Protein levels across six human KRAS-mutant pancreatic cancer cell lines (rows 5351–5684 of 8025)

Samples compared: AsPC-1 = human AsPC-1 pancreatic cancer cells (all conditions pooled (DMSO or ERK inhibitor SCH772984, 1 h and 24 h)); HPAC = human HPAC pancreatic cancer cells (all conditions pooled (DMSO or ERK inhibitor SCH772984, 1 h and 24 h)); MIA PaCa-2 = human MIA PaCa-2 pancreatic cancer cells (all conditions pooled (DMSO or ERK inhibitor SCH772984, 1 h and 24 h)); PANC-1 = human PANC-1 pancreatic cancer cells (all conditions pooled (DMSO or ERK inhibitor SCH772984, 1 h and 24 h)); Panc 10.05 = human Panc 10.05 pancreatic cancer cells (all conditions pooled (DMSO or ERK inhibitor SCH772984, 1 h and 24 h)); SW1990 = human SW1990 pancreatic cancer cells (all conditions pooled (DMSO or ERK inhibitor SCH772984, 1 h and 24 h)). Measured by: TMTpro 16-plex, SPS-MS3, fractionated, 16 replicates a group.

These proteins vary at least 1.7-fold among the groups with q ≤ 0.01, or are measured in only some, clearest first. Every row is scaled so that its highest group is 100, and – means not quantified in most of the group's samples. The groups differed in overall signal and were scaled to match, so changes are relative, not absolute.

symbol,protein_id,description,AsPC-1,HPAC,MIA PaCa-2,PANC-1,Panc 10.05,SW1990
C1QTNF6,Q9BXI9,Complement C1q tumor necrosis factor-related protein 6,–,–,100,42,26,98
VPS25,Q9BRG1,Vacuolar protein-sorting-associated protein 25,100,42,51,34,26,37
ATE1,O95260,Arginyl-tRNA--protein transferase 1,51,100,38,65,26,28
PELP1,Q8IZL8,"Proline-, glutamic acid- and leucine-rich protein 1",73,81,100,32,38,26
EFNB2,P52799,Ephrin-B2,100,35,–,–,–,26
STX5,Q13190,Syntaxin-5,46,47,26,51,100,96
COG7,P83436,Conserved oligomeric Golgi complex subunit 7,100,31,89,56,50,26
INSIG2,Q9Y5U4,Insulin-induced gene 2 protein,100,30,–,–,–,25
RBM17,Q96I25,Splicing factor 45,55,52,46,44,26,100
ARFGAP2,Q8N6H7,ADP-ribosylation factor GTPase-activating protein 2,85,45,63,31,26,100
CDC42EP4,Q9H3Q1,Cdc42 effector protein 4,39,93,26,60,29,100
TALDO1,P37837,Transaldolase,100,26,31,37,77,40
ACOT9,Q9Y305,"Acyl-coenzyme A thioesterase 9, mitochondrial",44,26,58,54,51,100
CLDN4,O14493,Claudin-4,20,100,–,61,27,–
CHEK2,O96017,Serine/threonine-protein kinase Chk2,46,67,100,74,26,48
SPAG17,Q6Q759,Sperm-associated antigen 17,100,26,–,35,27,–
OGFR,Q9NZT2,Opioid growth factor receptor,28,59,38,51,26,100
HNRNPUL2,Q1KMD3,Heterogeneous nuclear ribonucleoprotein U-like protein 2,40,26,26,100,27,48
SFXN3,Q9BWM7,Sideroflexin-3,52,88,–,26,100,61
RPL26/RPL26L1,P61254,Large ribosomal subunit protein uL24,36,26,100,36,69,28
GIT2,Q14161,ARF GTPase-activating protein GIT2,100,30,26,50,27,42
ASL,P04424,Argininosuccinate lyase,100,26,52,32,38,40
ATXN10,Q9UBB4,Ataxin-10,30,49,26,28,33,100
PARL,Q9H300,"Presenilin-associated rhomboid-like protein, mitochondrial",31,26,100,40,75,41
NELFE,P18615,Negative elongation factor E,87,75,56,26,64,100
STK3,Q13188,Serine/threonine-protein kinase 3,94,26,32,30,100,70
ARPC5L,Q9BPX5,Actin-related protein 2/3 complex subunit 5-like protein,49,100,37,50,26,35
TMEM87B,Q96K49,Transmembrane protein 87B,76,44,45,56,26,100
THYN1,Q9P016,Thymocyte nuclear protein 1,90,100,65,26,53,41
COMT,P21964,Catechol O-methyltransferase,28,100,30,26,37,66
RPS10,P46783,Small ribosomal subunit protein eS10,70,26,100,31,47,33
CTCF,P49711,Transcriptional repressor CTCF,87,26,39,60,100,38
VIPAS39,Q9H9C1,Spermatogenesis-defective protein 39 homolog,100,55,26,65,40,31
MACROH2A1,O75367,Core histone macro-H2A.1,62,57,26,41,100,27
PREB,Q9HCU5,Guanine nucleotide-exchange factor SEC12,100,37,31,59,26,54
RAB11B,Q15907,Ras-related protein Rab-11B,42,27,27,100,36,26
RAB14,P61106,Ras-related protein Rab-14,48,49,39,44,100,26
IAH1,Q2TAA2,Isoamyl acetate-hydrolyzing esterase 1 homolog,42,47,26,100,53,66
HECTD1,Q9ULT8,E3 ubiquitin-protein ligase HECTD1,30,26,62,57,100,49
ZNHIT3,Q15649,Zinc finger HIT domain-containing protein 3,77,67,49,26,100,60
OTUD4,Q01804,OTU domain-containing protein 4,81,86,100,67,26,45
PABPC1/PABPC3,P11940,Polyadenylate-binding protein 1,66,71,26,46,60,100
NEK9,Q8TD19,Serine/threonine-protein kinase Nek9,32,34,76,26,100,46
RABGAP1,Q9Y3P9,Rab GTPase-activating protein 1,26,81,50,59,100,82
RPL23A,P62750,Large ribosomal subunit protein uL23,39,26,45,54,66,100
CPD,O75976,Carboxypeptidase D,26,68,39,53,32,100
CDK2AP1/CDK2AP2,O14519,Cyclin-dependent kinase 2-associated protein 1,–,92,26,58,100,26
KPNA6,O60684,Importin subunit alpha-7,26,81,100,49,28,59
MRPS23,Q9Y3D9,Small ribosomal subunit protein mS23,29,46,100,46,26,37
PSPC1,Q8WXF1,Paraspeckle component 1,84,89,100,26,79,57
DAG1,Q14118,Dystroglycan 1,35,40,26,100,85,47
CAT,P04040,Catalase,62,45,37,100,26,88
CYB5R1,Q9UHQ9,NADH-cytochrome b5 reductase 1,100,26,58,90,59,33
GTF2F1,P35269,General transcription factor IIF subunit 1,82,61,45,100,26,87
DMXL2,Q8TDJ6,DmX-like protein 2,–,–,65,100,26,34
TTLL4,Q14679,Tubulin monoglutamylase TTLL4,–,–,–,100,–,12
GOLGA7,Q7Z5G4,Golgin subfamily A member 7,37,72,100,56,26,62
CPSF2,Q9P2I0,Cleavage and polyadenylation specificity factor subunit 2,48,63,100,42,26,93
GTF2A1,P52655,Transcription initiation factor IIA subunit 1,51,83,26,95,54,100
GNG5/GNG5B,P63218,Guanine nucleotide-binding protein G(I)/G(S)/G(O) subunit gamma-5,78,49,100,26,33,34
B3GALT6,Q96L58,"Beta-1,3-galactosyltransferase 6",26,62,77,100,45,27
C1QBP,Q07021,"Complement component 1 Q subcomponent-binding protein, mitochondrial",88,44,86,100,26,34
GLB1,P16278,Beta-galactosidase,83,100,87,26,34,35
FN3KRP,Q9HA64,Ketosamine-3-kinase,62,62,26,57,54,100
DGCR8,Q8WYQ5,Microprocessor complex subunit DGCR8,26,88,65,100,32,45
DNAJB2,P25686,DnaJ homolog subfamily B member 2,26,67,23,89,70,100
ACTR2,P61160,Actin-related protein 2,31,46,26,28,54,100
COQ9,O75208,"Ubiquinone biosynthesis protein COQ9, mitochondrial",59,59,100,26,43,28
ARFGEF2,Q9Y6D5,Brefeldin A-inhibited guanine nucleotide-exchange protein 2,73,36,26,44,70,100
MRTO4,Q9UKD2,mRNA turnover protein 4 homolog,100,50,26,51,45,62
GINS3,Q9BRX5,DNA replication complex GINS protein PSF3,27,55,100,38,26,42
NFAT5,O94916,Nuclear factor of activated T-cells 5,27,39,100,43,49,27
DHX30,Q7L2E3,ATP-dependent RNA helicase DHX30,27,38,100,46,48,38
COA6,Q5JTJ3,Cytochrome c oxidase assembly factor 6 homolog,78,27,52,100,28,50
SERINC3,Q13530,Serine incorporator 3,100,69,29,27,40,84
GATAD1,Q8WUU5,GATA zinc finger domain-containing protein 1,–,41,27,59,100,35
DHODH,Q02127,"Dihydroorotate dehydrogenase (quinone), mitochondrial",100,27,38,36,27,33
SIRT6,Q8N6T7,NAD-dependent protein deacylase sirtuin-6,85,27,66,–,70,100
NUBP2,Q9Y5Y2,Cytosolic Fe-S cluster assembly factor NUBP2,72,52,30,27,100,43
ESYT2,A0FGR8,Extended synaptotagmin-2,84,100,27,38,58,34
MIOS,Q9NXC5,GATOR2 complex protein MIOS,100,39,27,93,35,49
PSMA1,P25786,Proteasome subunit alpha type-1,42,32,34,27,33,100
C9orf78,Q9NZ63,Splicing factor C9orf78,31,27,29,100,36,35
LIN7C,Q9NUP9,Protein lin-7 homolog C,27,44,83,41,31,100
CEP152,O94986,Centrosomal protein of 152 kDa,27,–,32,35,100,90
CCDC124,Q96CT7,Coiled-coil domain-containing protein 124,30,27,48,33,31,100
TBCE,Q15813,Tubulin-specific chaperone E,55,29,53,100,44,27
SRM,P19623,Spermidine synthase,27,74,62,73,44,100
PNISR,Q8TF01,Arginine/serine-rich protein PNISR,43,41,74,55,27,100
GTF2F2,P13984,General transcription factor IIF subunit 2,51,52,83,76,27,100
CISD2,Q8N5K1,CDGSH iron-sulfur domain-containing protein 2,67,94,75,100,72,27
SRI,P30626,Sorcin,91,31,27,37,44,100
NIPSNAP1,Q9BPW8,Protein NipSnap homolog 1,30,100,69,98,55,27
JPT2,Q9H910,Jupiter microtubule associated homolog 2,27,27,100,81,40,43
KIAA2013,Q8IYS2,Uncharacterized protein KIAA2013,54,100,57,56,30,27
PRPF40A,O75400,Pre-mRNA-processing factor 40 homolog A,46,27,76,69,54,100
TRAF6,Q9Y4K3,TNF receptor-associated factor 6,88,43,27,100,55,69
TAX1BP1,Q86VP1,Tax1-binding protein 1,74,98,38,100,61,27
AGAP1,Q9UPQ3,"Arf-GAP with GTPase, ANK repeat and PH domain-containing protein 1",61,37,35,43,100,27
RCC2,Q9P258,Protein RCC2,27,63,72,34,30,100
PIN4,Q9Y237,Peptidyl-prolyl cis-trans isomerase NIMA-interacting 4,100,35,27,73,76,52
FMR1,Q06787,Fragile X messenger ribonucleoprotein 1,43,40,27,42,100,82
RDH11,Q8TC12,Retinol dehydrogenase 11,27,33,29,28,67,100
DGCR2,P98153,Integral membrane protein DGCR2/IDD,–,100,24,–,–,–
AMIGO2,Q86SJ2,Amphoterin-induced protein 2,100,56,–,–,–,17
NHLRC2,Q8NBF2,NHL repeat-containing protein 2,59,65,27,69,100,37
ZNF280D,Q6N043,Zinc finger protein 280D,27,–,–,58,–,100
FADD,Q13158,FAS-associated death domain protein,96,50,30,100,45,27
RAD51,Q06609,DNA repair protein RAD51 homolog 1,27,100,41,52,54,25
ENY2,Q9NPA8,Transcription and mRNA export factor ENY2,27,31,72,66,100,73
GNA11,P29992,Guanine nucleotide-binding protein subunit alpha-11,60,41,27,29,100,27
RPL19,P84098,Large ribosomal subunit protein eL19,39,35,62,27,100,37
RNF139,Q8WU17,E3 ubiquitin-protein ligase RNF139,100,23,–,–,–,–
ASCC3,Q8N3C0,Activating signal cointegrator 1 complex subunit 3,30,100,59,78,27,70
INO80C,Q6PI98,INO80 complex subunit C,32,65,100,38,27,35
BCS1L,Q9Y276,Mitochondrial chaperone BCS1,68,70,100,27,30,47
PIGS,Q96S52,GPI-anchor transamidase component PIGS,38,32,100,29,31,27
NEMP1,O14524,Nuclear envelope integral membrane protein 1,100,69,38,27,–,35
PYGM,P11217,"Glycogen phosphorylase, muscle form",100,79,64,22,–,–
GNB1,P62873,Guanine nucleotide-binding protein G(I)/G(S)/G(T) subunit beta-1,100,96,27,33,65,49
ASRGL1,Q7L266,Isoaspartyl peptidase/L-asparaginase,–,–,26,100,–,–
GPAA1,O43292,GPI-anchor transamidase component GPAA1,74,100,62,79,32,27
OTUD7B,Q6GQQ9,OTU domain-containing protein 7B,35,40,53,27,30,100
RAD21,O60216,Double-strand-break repair protein rad21 homolog,100,60,31,27,59,68
RNASEH2C,Q8TDP1,Ribonuclease H2 subunit C,61,100,73,43,27,67
EXOSC7,Q15024,Exosome complex component RRP42,59,27,61,43,100,82
RGP1,Q92546,RAB6A-GEF complex partner protein 2,–,75,22,100,–,–
ATP6V0C,P27449,V-type proton ATPase 16 kDa proteolipid subunit c,100,27,39,33,48,58
TBKBP1,A7MCY6,TANK-binding kinase 1-binding protein 1,–,–,100,15,–,–
PRELID3B,Q9Y3B1,PRELI domain containing protein 3B,31,20,24,100,57,–
CEP85,Q6P2H3,Centrosomal protein of 85 kDa,27,70,47,100,99,43
QTRT1,Q9BXR0,Queuine tRNA-ribosyltransferase catalytic subunit 1,56,40,67,100,92,27
CAPRIN1,Q14444,Caprin-1,72,27,51,30,52,100
ZNF330,Q9Y3S2,Zinc finger protein 330,64,95,67,100,27,67
NPHP4,O75161,Nephrocystin-4,–,–,100,–,–,20
DHRS9,Q9BPW9,Dehydrogenase/reductase SDR family member 9,22,30,–,–,–,100
ACACA,Q13085,Acetyl-CoA carboxylase 1,36,64,50,27,79,100
THOC2,Q8NI27,THO complex subunit 2,75,83,100,88,48,27
DNAAF10,Q96MX6,Dynein axonemal assembly factor 10,31,27,47,38,100,36
CCNT1,O60563,Cyclin-T1,27,32,60,78,38,100
FUCA2,Q9BTY2,Plasma alpha-L-fucosidase,27,100,43,51,85,45
HMGCL,P35914,"Hydroxymethylglutaryl-CoA lyase, mitochondrial",100,85,86,63,76,27
LGALS3,P17931,Galectin-3,83,95,42,27,100,47
IMPDH2,P12268,Inosine-5'-monophosphate dehydrogenase 2,47,29,37,27,47,100
PPIF,P30405,"Peptidyl-prolyl cis-trans isomerase F, mitochondrial",100,89,66,27,53,33
NFU1,Q9UMS0,"NFU1 iron-sulfur cluster scaffold homolog, mitochondrial",100,64,91,51,61,27
PARVB,Q9HBI1,Beta-parvin,47,27,71,100,–,67
CD99L2,Q8TCZ2,CD99 antigen-like protein 2,28,–,25,100,–,49
AAMDC,Q9H7C9,Mth938 domain-containing protein,50,27,54,100,51,46
LUM,P51884,Lumican,100,–,–,–,–,3
MTDH,Q86UE4,Protein LYRIC,100,56,30,27,43,34
PPP1R7,Q15435,Protein phosphatase 1 regulatory subunit 7,43,28,43,27,100,77
LYSMD2,Q8IV50,LysM and putative peptidoglycan-binding domain-containing protein 2,–,51,80,44,100,27
HYPK,Q9NX55,Huntingtin-interacting protein K,27,100,96,46,62,81
CTNND1,O60716,Catenin delta-1,46,98,27,65,100,46
LARP4,Q71RC2,La-related protein 4,27,47,40,100,81,82
DPCD,Q9BVM2,Protein DPCD,32,59,97,100,27,69
SNAP47,Q5SQN1,Synaptosomal-associated protein 47,–,27,100,–,–,40
PPID,Q08752,Peptidyl-prolyl cis-trans isomerase D,28,37,100,27,59,93
PIK3CB,P42338,"Phosphatidylinositol 4,5-bisphosphate 3-kinase catalytic subunit beta isoform",100,27,78,83,45,33
C11orf98,E9PRG8,Uncharacterized protein C11orf98,51,27,46,35,73,100
SEC23B,Q15437,Protein transport protein Sec23B,45,100,27,52,85,33
YWHAZ,P63104,14-3-3 protein zeta/delta,59,54,27,34,100,34
BRD9,Q9H8M2,Bromodomain-containing protein 9,27,100,31,47,47,57
BMS1,Q14692,Ribosome biogenesis protein BMS1 homolog,67,67,100,96,27,37
OXA1L,Q15070,Mitochondrial inner membrane protein OXA1L,76,47,90,63,27,100
DENND3,A2RUS2,DENN domain-containing protein 3,31,–,–,36,27,100
UPF2,Q9HAU5,Regulator of nonsense transcripts 2,62,69,50,55,100,27
IGFBP2,P18065,Insulin-like growth factor-binding protein 2,–,–,19,100,–,–
GFM2,Q969S9,"Ribosome-releasing factor 2, mitochondrial",51,66,100,27,42,29
SYNE1,Q8NF91,Nesprin-1,92,27,76,33,99,100
MYO1C,O00159,Unconventional myosin-Ic,78,36,27,55,30,100
STK38L,Q9Y2H1,Serine/threonine-protein kinase 38-like,27,100,50,30,55,45
CTDSP1,Q9GZU7,Carboxy-terminal domain RNA polymerase II polypeptide A small phosphatase 1,–,100,27,41,66,31
RPS8,P62241,Small ribosomal subunit protein eS8,62,27,44,34,100,76
ROCK1,Q13464,Rho-associated protein kinase 1,86,92,100,86,27,30
TARS1,P26639,"Threonine--tRNA ligase 1, cytoplasmic",38,100,27,58,46,61
TATDN3,Q17R31,Deoxyribonuclease TATDN3,27,100,70,100,–,–
FIP1L1,Q6UN15,Pre-mRNA 3'-end-processing factor FIP1,27,36,56,40,49,100
HNRNPF,P52597,Heterogeneous nuclear ribonucleoprotein F,57,61,27,100,66,87
REPS1,Q96D71,RalBP1-associated Eps domain-containing protein 1,27,41,60,46,48,100
NOM1,Q5C9Z4,Nucleolar MIF4G domain-containing protein 1,69,79,100,90,27,43
SDAD1,Q9NVU7,Protein SDA1 homolog,27,75,100,65,55,90
MRPL49,Q13405,Large ribosomal subunit protein mL49,100,97,70,40,57,27
KIF3A,Q9Y496,Kinesin-like protein KIF3A,44,27,30,100,42,44
MON1B,Q7L1V2,Vacuolar fusion protein MON1 homolog B,28,28,27,100,72,33
HSPA4L,O95757,Heat shock 70 kDa protein 4L,78,89,45,100,27,81
ATG4B,Q9Y4P1,Cysteine protease ATG4B,85,37,96,100,48,27
EDF1,O60869,Endothelial differentiation-related factor 1,44,33,41,100,28,40
ATRN,O75882,Attractin,47,–,28,100,39,68
KCTD5,Q9NXV2,BTB/POZ domain-containing protein KCTD5,55,53,39,100,28,61
SERPINB8,P50452,Serpin B8,52,28,100,–,31,32
DNM2,P50570,Dynamin-2,100,68,42,28,64,93
DHRS7B,Q6IAN0,Dehydrogenase/reductase SDR family member 7B,49,100,82,41,28,31
RPS18,P62269,Small ribosomal subunit protein uS13,78,86,100,28,84,94
TAF1,P21675,Transcription initiation factor TFIID subunit 1,82,28,100,84,–,67
TAF9,Q16594,Transcription initiation factor TFIID subunit 9,29,69,100,53,28,29
TMA16,Q96EY4,Translation machinery-associated protein 16,68,28,100,34,66,32
ZNF706,Q9Y5V0,Zinc finger protein 706,61,42,28,31,100,70
APEX1,P27695,DNA repair nuclease/redox regulator APEX1,28,57,31,28,31,100
NAPA,P54920,Alpha-soluble NSF attachment protein,49,63,28,48,68,100
ORC3,Q9UBD5,Origin recognition complex subunit 3,100,57,88,97,78,28
TIMELESS,Q9UNS1,Protein timeless homolog,31,100,72,67,34,28
PDPK1/PDPK2P,O15530,3-phosphoinositide-dependent protein kinase 1,86,40,30,28,38,100
PTGFRN,Q9P2B2,Prostaglandin F2 receptor negative regulator,–,67,–,28,–,100
DBN1,Q16643,Drebrin,28,37,89,100,29,47
RAB8A,P61006,Ras-related protein Rab-8A,81,59,28,62,100,93
UBR5,O95071,E3 ubiquitin-protein ligase UBR5,50,67,81,47,100,28
RPL6,Q02878,Large ribosomal subunit protein eL6,37,75,48,100,56,28
PDXDC1,Q6P996,Pyridoxal-dependent decarboxylase domain-containing protein 1,100,28,35,28,58,70
RAB3GAP1,Q15042,Rab3 GTPase-activating protein catalytic subunit,100,39,39,28,52,37
PRRC2B,Q5JSZ5,Protein PRRC2B,28,59,69,100,73,37
CLGN,O14967,Calmegin,42,48,48,100,30,28
HMBS,P08397,Porphobilinogen deaminase,87,77,100,86,64,28
EFHD2,Q96C19,EF-hand domain-containing protein D2,76,100,28,46,54,67
CBR1,P16152,Carbonyl reductase [NADPH] 1,86,28,83,28,56,100
C19orf25,Q9UFG5,UPF0449 protein C19orf25,100,39,33,37,97,28
TTC31,Q49AM3,Tetratricopeptide repeat protein 31,83,–,36,100,28,43
CDYL,Q9Y232,Chromodomain Y-like protein,32,96,98,28,100,47
RPL28,P46779,Large ribosomal subunit protein eL28,28,28,47,47,40,100
ATP5MF,P56134,"ATP synthase F(0) complex subunit f, mitochondrial",93,100,74,39,75,28
EEFSEC,P57772,Selenocysteine-specific elongation factor,100,53,78,64,28,39
KPNA1,P52294,Importin subunit alpha-5,28,86,47,62,100,68
TYW5,A2RUC4,tRNA wybutosine-synthesizing protein 5,53,28,100,80,55,50
CNOT10,Q9H9A5,CCR4-NOT transcription complex subunit 10,28,100,69,60,42,63
SGK1,O00141,Serine/threonine-protein kinase Sgk1,–,–,100,17,–,–
RNASEH2A,O75792,Ribonuclease H2 subunit A,68,28,71,61,100,59
TMEM70,Q9BUB7,"Transmembrane protein 70, mitochondrial",28,31,28,30,100,62
APOO,Q9BUR5,MICOS complex subunit MIC26,28,49,76,100,78,29
RPL24,P83731,Large ribosomal subunit protein eL24,46,62,28,84,73,100
HEXIM1,O94992,Protein HEXIM1,28,45,100,95,48,100
GLIPR1,P48060,Glioma pathogenesis-related protein 1,64,100,–,27,–,97
INPP5K,Q9BT40,Inositol polyphosphate 5-phosphatase K,85,100,28,46,45,93
BSG,P35613,Basigin,28,63,75,46,100,55
SEPTIN6,Q14141,Septin-6,–,36,59,100,54,28
TATDN1,Q6P1N9,Deoxyribonuclease TATDN1,49,31,28,94,100,34
CAPN2,P17655,Calpain-2 catalytic subunit,28,100,70,70,62,65
PHAX,Q9H814,Phosphorylated adapter RNA export protein,51,65,67,100,28,36
UBXN1,Q04323,UBX domain-containing protein 1,65,47,28,100,59,75
PSMA3,P25788,Proteasome subunit alpha type-3,32,36,28,29,100,47
ACSS2,Q9NR19,"Acetyl-coenzyme A synthetase, cytoplasmic",92,63,28,45,100,65
DNAJC2,Q99543,DnaJ homolog subfamily C member 2,61,47,100,74,28,68
PMEPA1,Q969W9,Protein TMEPAI,15,100,–,–,–,–
DBI,P07108,Acyl-CoA-binding protein,56,93,28,47,53,100
PLXND1,Q9Y4D7,Plexin-D1,100,–,–,37,36,28
DDX55,Q8NHQ9,ATP-dependent RNA helicase DDX55,84,49,73,100,56,28
H2AC14/H2AC12/H2AJ/…,Q99878,Histone H2A type 1-J,28,100,66,77,82,34
TFB1M,Q8WVM0,"Dimethyladenosine transferase 1, mitochondrial",28,90,33,100,77,37
CLSPN,Q9HAW4,Claspin,–,59,20,100,–,16
TNIK,Q9UKE5,TRAF2 and NCK-interacting protein kinase,28,85,–,35,–,100
SNRPF,P62306,Small nuclear ribonucleoprotein F,28,35,100,37,36,44
SRSF11,Q05519,Serine/arginine-rich splicing factor 11,28,83,100,84,81,72
RPA2,P15927,Replication protein A 32 kDa subunit,28,70,40,100,31,39
CPSF4,O95639,Cleavage and polyadenylation specificity factor subunit 4,28,100,32,37,83,47
ZYG11B,Q9C0D3,Protein zyg-11 homolog B,28,39,48,65,100,44
FLOT1,O75955,Flotillin-1,48,49,63,28,30,100
CMPK1,P30085,UMP-CMP kinase,63,100,92,28,57,75
COMMD3,Q9UBI1,COMM domain-containing protein 3,65,95,38,100,60,28
MMUT,P22033,"Methylmalonyl-CoA mutase, mitochondrial",97,100,58,28,76,49
HINT2,Q9BX68,Adenosine 5'-monophosphoramidase HINT2,87,58,41,47,100,28
NDUFA7,O95182,NADH dehydrogenase [ubiquinone] 1 alpha subcomplex subunit 7,32,44,71,100,28,57
DNAJA4,Q8WW22,DnaJ homolog subfamily A member 4,28,93,64,–,–,100
NUP43,Q8NFH3,Nucleoporin Nup43,93,53,28,31,100,64
UBAP1,Q9NZ09,Ubiquitin-associated protein 1,52,77,100,89,56,28
TMED7,Q9Y3B3,Transmembrane emp24 domain-containing protein 7,67,53,42,28,100,72
GHITM,Q9H3K2,Growth hormone-inducible transmembrane protein,47,37,33,100,68,28
PTBP1,P26599,Polypyrimidine tract-binding protein 1,28,92,46,52,100,88
SPECC1,Q5M775,Cytospin-B,30,33,28,100,28,96
TAF7,Q15545,Transcription initiation factor TFIID subunit 7,57,28,86,100,75,76
ZNRF2,Q8NHG8,E3 ubiquitin-protein ligase ZNRF2,65,28,35,48,100,32
RAB10,P61026,Ras-related protein Rab-10,100,80,28,67,86,39
EEF1E1,O43324,Eukaryotic translation elongation factor 1 epsilon-1,79,71,39,51,100,28
TTC5,Q8N0Z6,Tetratricopeptide repeat protein 5,35,76,28,51,100,28
CHD1L,Q86WJ1,Chromodomain-helicase-DNA-binding protein 1-like,100,31,50,57,28,37
RBM19,Q9Y4C8,Probable RNA-binding protein 19,100,28,68,74,47,42
COX7C,P15954,"Cytochrome c oxidase subunit 7C, mitochondrial",48,40,39,28,100,28
IDH3A,P50213,"Isocitrate dehydrogenase [NAD] subunit alpha, mitochondrial",37,35,28,48,62,100
ARL8A,Q96BM9,ADP-ribosylation factor-like protein 8A,67,59,61,100,28,53
RPS6,P62753,Small ribosomal subunit protein eS6,28,87,33,48,94,100
VPS28,Q9UK41,Vacuolar protein sorting-associated protein 28 homolog,72,75,56,91,100,28
NVL,O15381,Nuclear valosin-containing protein-like,28,48,100,45,32,52
HGH1,Q9BTY7,Protein HGH1 homolog,100,28,53,45,42,38
ITGB1BP1,O14713,Integrin beta-1-binding protein 1,–,28,100,75,–,–
BPNT1,O95861,"3'(2'),5'-bisphosphate nucleotidase 1",83,75,60,43,100,28
DUS1L,Q6P1R4,tRNA-dihydrouridine(16/17) synthase [NAD(P)(+)]-like,56,32,100,37,72,28
NISCH,Q9Y2I1,Nischarin,39,42,100,28,–,80
LTBR,P36941,Tumor necrosis factor receptor superfamily member 3,28,100,100,–,90,38
UBE3C,Q15386,Ubiquitin-protein ligase E3C,44,100,40,45,28,30
RPL5,P46777,Large ribosomal subunit protein uL18,34,28,49,45,44,100
WDR89,Q96FK6,WD repeat-containing protein 89,28,45,49,28,100,48
GOT2,P00505,"Aspartate aminotransferase, mitochondrial",51,39,71,28,38,100
GANAB,Q14697,Neutral alpha-glucosidase AB,56,59,28,47,65,100
DNTTIP2,Q5QJE6,Deoxynucleotidyltransferase terminal-interacting protein 2,55,41,100,43,44,28
FDX1,P10109,"Adrenodoxin, mitochondrial",28,96,88,82,100,99
PRDX3,P30048,"Thioredoxin-dependent peroxide reductase, mitochondrial",36,28,100,87,63,73
PNPO,Q9NVS9,Pyridoxine-5'-phosphate oxidase,100,55,80,28,81,73
PRRC2C,Q9Y520,Protein PRRC2C,28,29,54,51,79,100
NIBAN2,Q96TA1,Protein Niban 2,84,74,42,28,76,100
PAPSS1,O43252,Bifunctional 3'-phosphoadenosine 5'-phosphosulfate synthase 1,52,100,28,46,45,54
MORC2,Q9Y6X9,ATPase MORC2,39,100,38,68,28,80
UBTD1,Q9HAC8,Ubiquitin domain-containing protein 1,–,28,100,65,34,–
TCERG1,O14776,Transcription elongation regulator 1,28,100,45,35,46,47
PKM,P14618,Pyruvate kinase PKM,48,100,28,29,44,65
MEST,Q5EB52,Mesoderm-specific transcript homolog protein,–,60,–,100,44,28
FAM76B,Q5HYJ3,Protein FAM76B,77,57,60,28,29,100
PRIM1,P49642,DNA primase small subunit,28,100,35,79,85,34
ZC3H13,Q5T200,Zinc finger CCCH domain-containing protein 13,77,81,100,29,28,71
NUDT16,Q96DE0,U8 snoRNA-decapping enzyme,39,43,100,41,28,32
EEF1B2,P24534,Elongation factor 1-beta,74,45,40,57,28,100
OVCA2,Q8WZ82,Esterase OVCA2,100,52,53,63,28,74
MAIP1,Q8WWC4,"m-AAA protease-interacting protein 1, mitochondrial",57,28,88,44,100,54
CHORDC1,Q9UHD1,Cysteine and histidine-rich domain-containing protein 1,28,51,55,77,67,100
CLIC1,O00299,Chloride intracellular channel protein 1,55,29,28,51,46,100
FOXRED1,Q96CU9,FAD-dependent oxidoreductase domain-containing protein 1,57,100,61,28,66,58
TIMM29,Q9BSF4,Mitochondrial import inner membrane translocase subunit Tim29,57,48,28,43,100,44
ATP2A2,P16615,Sarcoplasmic/endoplasmic reticulum calcium ATPase 2,100,45,28,49,62,48
SENP1,Q9P0U3,Sentrin-specific protease 1,48,28,34,45,100,40
ARHGEF18,Q6ZSZ5,Rho guanine nucleotide exchange factor 18,44,90,28,100,40,83
LSM11,P83369,U7 snRNA-associated Sm-like protein LSm11,23,85,66,–,–,100
PPP2R2A,P63151,Serine/threonine-protein phosphatase 2A 55 kDa regulatory subunit B alpha isoform,85,91,90,29,29,100
FARP2,O94887,"FERM, ARHGEF and pleckstrin domain-containing protein 2",36,54,78,29,66,100
TAF15,Q92804,TATA-binding protein-associated factor 2N,85,29,71,55,100,100
CAPZA2,P47755,F-actin-capping protein subunit alpha-2,100,80,29,63,51,59
EIF3M,Q7L2H7,Eukaryotic translation initiation factor 3 subunit M,29,67,30,100,49,89
CIRBP,Q14011,Cold-inducible RNA-binding protein,34,100,87,60,29,33
CBX5,P45973,Chromobox protein homolog 5,41,55,29,49,53,100
TNIP2,Q8NFZ5,TNFAIP3-interacting protein 2,100,39,–,–,29,53
NT5DC1,Q5TFE4,5'-nucleotidase domain-containing protein 1,69,79,30,100,47,29
CYB5A,P00167,Cytochrome b5,36,100,93,66,93,29
CHID1,Q9BWS9,Chitinase domain-containing protein 1,73,29,65,67,100,36
MTMR6,Q9Y217,"Phosphatidylinositol-3,5-bisphosphate 3-phosphatase MTMR6",82,40,100,33,29,43
NGDN,Q8NEJ9,Neuroguidin,65,37,100,41,29,54
RPL18,Q07020,Large ribosomal subunit protein eL18,69,29,100,56,63,79
TRAP1,Q12931,"Heat shock protein 75 kDa, mitochondrial",65,32,42,35,29,100